Phosphorylation sites in human SH-SY5Y neuroblastoma cells after brief insulin, IGF-1 or dual-agonist insulin analog stimulation

SH-SY5Y cells, a human neuroblastoma line often used as a model of undifferentiated neuronal cells, were serum-starved for 4 hours and then left unstimulated or exposed for 15 minutes to 10 nM insulin, IGF-1, or 1Ins. 1Ins is a synthetic insulin analog ([GluB10, D-HisB24, GlyB31, TyrB32]-insulin) that binds the insulin receptor and binds the IGF-1 receptor far more tightly than native insulin does. Both receptors are tyrosine kinases that signal through the PI3K–Akt and Ras–ERK pathways, and the IGF-1 receptor is the main receptor in these cells. Phosphopeptides were enriched from whole-cell digests before label-free measurement.

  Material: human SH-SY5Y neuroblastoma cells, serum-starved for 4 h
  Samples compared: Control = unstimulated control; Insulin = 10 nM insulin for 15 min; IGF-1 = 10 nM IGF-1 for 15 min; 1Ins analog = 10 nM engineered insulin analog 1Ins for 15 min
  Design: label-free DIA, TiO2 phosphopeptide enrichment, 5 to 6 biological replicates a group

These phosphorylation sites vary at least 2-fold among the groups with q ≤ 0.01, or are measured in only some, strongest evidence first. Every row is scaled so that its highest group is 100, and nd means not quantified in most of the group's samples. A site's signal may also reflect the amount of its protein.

  Proline-rich AKT1 substrate 1 (AKT1S1 T246) [Q96B36]  Control = 4, Insulin = 100, IGF-1 = 92, 1Ins analog = 85
  Embryonal Fyn-associated substrate (EFS S298) [O43281]  Control = 13, Insulin = 89, IGF-1 = 100, 1Ins analog = 88
  Zinc finger protein 609 (ZNF609 S467) [O15014]  Control = 15, Insulin = 94, IGF-1 = 94, 1Ins analog = 100
  Microtubule-associated protein 2 (MAP2 S821) [P11137]  Control = 10, Insulin = 100, IGF-1 = 82, 1Ins analog = 88
  TBC1 domain family member 4 (TBC1D4 S588) [O60343]  Control = 15, Insulin = 100, IGF-1 = 82, 1Ins analog = 83
  Plectin (PLEC S4386) [Q15149]  Control = 17, Insulin = 59, IGF-1 = 60, 1Ins analog = 100
  Ribosomal protein S6 kinase alpha-1 (RPS6KA1 S369) [Q15418]  Control = 9, Insulin = 54, IGF-1 = 74, 1Ins analog = 100
  Pantothenate kinase 2, mitochondrial (PANK2 S189) [Q9BZ23]  Control = 36, Insulin = 98, IGF-1 = 100, 1Ins analog = 94
  Protein NDRG2 (NDRG2 S332) [Q9UN36]  Control = 25, Insulin = 99, IGF-1 = 97, 1Ins analog = 100
  Protein NDRG1 (NDRG1 S330) [Q92597]  Control = 21, Insulin = 79, IGF-1 = 87, 1Ins analog = 100
  Son of sevenless homolog 1 (SOS1 S1134) [Q07889]  Control = 29, Insulin = 70, IGF-1 = 85, 1Ins analog = 100
  Serine/arginine repetitive matrix protein 1 (SRRM1 S560 and/or S562) [Q8IYB3]  Control = 100, Insulin = 12, IGF-1 = 63, 1Ins analog = 81
  Protein virilizer homolog (VIRMA S222) [Q69YN4]  Control = 10, Insulin = 100, IGF-1 = 61, 1Ins analog = 95
  7SK snRNA methylphosphate capping enzyme (MEPCE S152) [Q7L2J0]  Control = 13, Insulin = 100, IGF-1 = 81, 1Ins analog = 92
  Dual specificity mitogen-activated protein kinase kinase 2 (MAP2K2 S226) [P36507]  Control = 28, Insulin = 63, IGF-1 = 76, 1Ins analog = 100
  Eukaryotic translation initiation factor 4E-binding protein 2 (EIF4EBP2 S65 and/or T70) [Q13542]  Control = 13, Insulin = 100, IGF-1 = 71, 1Ins analog = 76
  Metal transporter CNNM4 (CNNM4 S664) [Q6P4Q7]  Control = 44, Insulin = 95, IGF-1 = 100, 1Ins analog = 99
  Mitogen-activated protein kinase 3 (MAPK3 T207) [P27361]  Control = 17, Insulin = 68, IGF-1 = 64, 1Ins analog = 100
  Mitogen-activated protein kinase 3 (MAPK3 T202) [P27361]  Control = 18, Insulin = 68, IGF-1 = 64, 1Ins analog = 100
  Mitogen-activated protein kinase 1 (MAPK1 Y187) [P28482]  Control = 34, Insulin = 82, IGF-1 = 86, 1Ins analog = 100
  Catenin beta-1 (CTNNB1 S552) [P35222]  Control = 44, Insulin = 77, IGF-1 = 90, 1Ins analog = 100
  Myocardin-related transcription factor B (MRTFB S66) [Q9ULH7]  Control = 17, Insulin = 65, IGF-1 = 61, 1Ins analog = 100
  SHC-transforming protein 1 (SHC1 S139) [P29353]  Control = 28, Insulin = 64, IGF-1 = 82, 1Ins analog = 100
  Dual specificity mitogen-activated protein kinase kinase 2 (MAP2K2 S222) [P36507]  Control = 19, Insulin = 38, IGF-1 = 50, 1Ins analog = 100
  Protein 4.1 (EPB41 S555) [P11171]  Control = 9, Insulin = nd, IGF-1 = 100, 1Ins analog = 94
  E3 ubiquitin-protein ligase MYCBP2 (MYCBP2 Y2874) [O75592]  Control = 21, Insulin = nd, IGF-1 = 100, 1Ins analog = 85
  Girdin (CCDC88A S1417) [Q3V6T2]  Control = 25, Insulin = 98, IGF-1 = 100, 1Ins analog = 99
  Nucleoprotein TPR (TPR S2155) [P12270]  Control = 34, Insulin = 84, IGF-1 = 92, 1Ins analog = 100
  WD repeat-containing protein 13 (WDR13 S70 and/or S74) [Q9H1Z4]  Control = 100, Insulin = 37, IGF-1 = 44, 1Ins analog = 33
  5'-AMP-activated protein kinase catalytic subunit alpha-2 (PRKAA2 S377) [P54646]  Control = 15, Insulin = 100, IGF-1 = 68, 1Ins analog = 56
  Programmed cell death protein 4 (PDCD4 S457) [Q53EL6]  Control = 22, Insulin = 96, IGF-1 = 83, 1Ins analog = 100
  Neuroblast differentiation-associated protein AHNAK (AHNAK S135) [Q09666]  Control = 37, Insulin = 68, IGF-1 = 90, 1Ins analog = 100
  Repressor of RNA polymerase III transcription MAF1 homolog (MAF1 S75) [Q9H063]  Control = 30, Insulin = 100, IGF-1 = 76, 1Ins analog = 71
  Protein capicua homolog (CIC S776 and/or S780) [Q96RK0]  Control = 100, Insulin = 27, IGF-1 = 30, 1Ins analog = 31
  TBC1 domain family member 4 (TBC1D4 S341) [O60343]  Control = 21, Insulin = 100, IGF-1 = 85, 1Ins analog = 72
  Neuroblast differentiation-associated protein AHNAK (AHNAK S5448) [Q09666]  Control = 44, Insulin = 78, IGF-1 = 93, 1Ins analog = 100
  Negative elongation factor A (NELFA T277) [Q9H3P2]  Control = 26, Insulin = 99, IGF-1 = 80, 1Ins analog = 100
  Mitogen-activated protein kinase kinase kinase 20 (MAP3K20 S633) [Q9NYL2]  Control = 100, Insulin = 60, IGF-1 = 56, 1Ins analog = 49
  Huntingtin (HTT S432) [P42858]  Control = 100, Insulin = 56, IGF-1 = 49, 1Ins analog = 50
  Forkhead box protein K2 (FOXK2 S424 and/or S428) [Q01167]  Control = 100, Insulin = 41, IGF-1 = 50, 1Ins analog = 49
  C-terminal-binding protein 2 (CTBP2 S424) [P56545]  Control = 100, Insulin = 33, IGF-1 = 36, 1Ins analog = 35
  Mitochondrial outer membrane protein SLC25A46 (SLC25A46 T44 and/or T45) [Q96AG3]  Control = 27, Insulin = 72, IGF-1 = 89, 1Ins analog = 100
  Rho GTPase-activating protein 11A (ARHGAP11A S285) [Q6P4F7]  Control = 33, Insulin = 100, IGF-1 = 91, 1Ins analog = 99
  Microtubule-associated protein 2 (MAP2 S285 and/or T290) [P11137]  Control = 24, Insulin = 100, IGF-1 = 92, 1Ins analog = 92
  BAG family molecular chaperone regulator 3 (BAG3 T285 and/or S289) [O95817]  Control = 100, Insulin = 48, IGF-1 = 48, 1Ins analog = 47
  Nuclear envelope pore membrane protein POM 121 (POM121 Y401) [Q96HA1]  Control = 42, Insulin = 80, IGF-1 = 87, 1Ins analog = 100
  MAP/microtubule affinity-regulating kinase 3 (MARK3 S540 and/or S543) [P27448]  Control = 36, Insulin = 72, IGF-1 = 91, 1Ins analog = 100
  KAT8 regulatory NSL complex subunit 3 (KANSL3 S511 and/or S515) [Q9P2N6]  Control = 100, Insulin = 42, IGF-1 = 46, 1Ins analog = 51
  Neuroblast differentiation-associated protein AHNAK (AHNAK S5110) [Q09666]  Control = 31, Insulin = 71, IGF-1 = 81, 1Ins analog = 100
  Exocyst complex component 1 (EXOC1 S491) [Q9NV70]  Control = 100, Insulin = 38, IGF-1 = 42, 1Ins analog = 43
  Insulin receptor substrate 2 (IRS2 Y576) [Q9Y4H2]  Control = nd, Insulin = 33, IGF-1 = 66, 1Ins analog = 100
  BRCA2-interacting transcriptional repressor EMSY (EMSY S209) [Q7Z589]  Control = 46, Insulin = 94, IGF-1 = 100, 1Ins analog = 93
  Protein AF-17 (MLLT6 S378 and/or S382) [P55198]  Control = 100, Insulin = 55, IGF-1 = 47, 1Ins analog = 55
  Frizzled-3 (FZD3 T542) [Q9NPG1]  Control = 100, Insulin = 66, IGF-1 = 41, 1Ins analog = 34
  Proline-rich protein 36 (PRR36 S173) [Q9H6K5]  Control = 100, Insulin = 79, IGF-1 = 70, 1Ins analog = 50
  Serine/threonine-protein kinase WNK1 (WNK1 S167) [Q9H4A3]  Control = 49, Insulin = 100, IGF-1 = 97, 1Ins analog = 84
  Protein ELYS (AHCTF1 T1210) [Q8WYP5]  Control = 100, Insulin = 37, IGF-1 = 51, 1Ins analog = nd
  Exocyst complex component 1 (EXOC1 S499) [Q9NV70]  Control = 100, Insulin = nd, IGF-1 = 63, 1Ins analog = 47
  Guanine nucleotide exchange protein SMCR8 (SMCR8 S417) [Q8TEV9]  Control = 37, Insulin = 100, IGF-1 = 85, 1Ins analog = 68
  Protocadherin-16 (DCHS1 S3255) [Q96JQ0]  Control = 100, Insulin = 61, IGF-1 = 53, 1Ins analog = 48
  ADP-ribosylation factor GTPase-activating protein 2 (ARFGAP2 S368) [Q8N6H7]  Control = 38, Insulin = 100, IGF-1 = 82, 1Ins analog = 66
  Ubiquitin carboxyl-terminal hydrolase BAP1 (BAP1 S520 and/or S521) [Q92560]  Control = 100, Insulin = 49, IGF-1 = 47, 1Ins analog = 57
  Catenin delta-1 (CTNND1 Y174) [O60716]  Control = 100, Insulin = 66, IGF-1 = 48, 1Ins analog = 40
  Kinesin-like protein KIF21A (KIF21A S853) [Q7Z4S6]  Control = 42, Insulin = 77, IGF-1 = 84, 1Ins analog = 100
  E3 ubiquitin-protein ligase MYCBP2 (MYCBP2 S3478) [O75592]  Control = 43, Insulin = 100, IGF-1 = 91, 1Ins analog = 92
  Forkhead box protein K2 (FOXK2 S369 and/or S373) [Q01167]  Control = 100, Insulin = 40, IGF-1 = 50, 1Ins analog = 51
  Microtubule-associated protein tau (MAPT S673) [P10636]  Control = 100, Insulin = 51, IGF-1 = 54, 1Ins analog = 43
  Protein PRRC2B (PRRC2B S1139) [Q5JSZ5]  Control = 100, Insulin = 54, IGF-1 = 59, 1Ins analog = 47
  Zinc finger homeobox protein 3 (ZFHX3 S2226 and/or S2230) [Q15911]  Control = 100, Insulin = 47, IGF-1 = 58, 1Ins analog = 58
  RAB11-binding protein RELCH (RELCH S54) [Q9P260]  Control = 100, Insulin = 47, IGF-1 = 88, 1Ins analog = 94

Several of the sites most clearly induced by all three ligands are known Akt targets, including PRAS40 (AKT1S1) T246, AS160 (TBC1D4) S588 and PDCD4 S457, together with NDRG1 S330 and NDRG2 S332, which are SGK/Akt sites. The ERK cascade also responds: the MEK2 (MAP2K2) activating sites S222 and S226, ERK1 (MAPK3) T202 and T207, ERK2 (MAPK1) Y187 and RSK1 (RPS6KA1) S369 all peak with 1Ins. A few sites, such as CTNND1 Y174, HTT S432 and SRRM1 S560/S562, are highest in unstimulated cells; all values reflect a single early time point and are not corrected for total protein levels.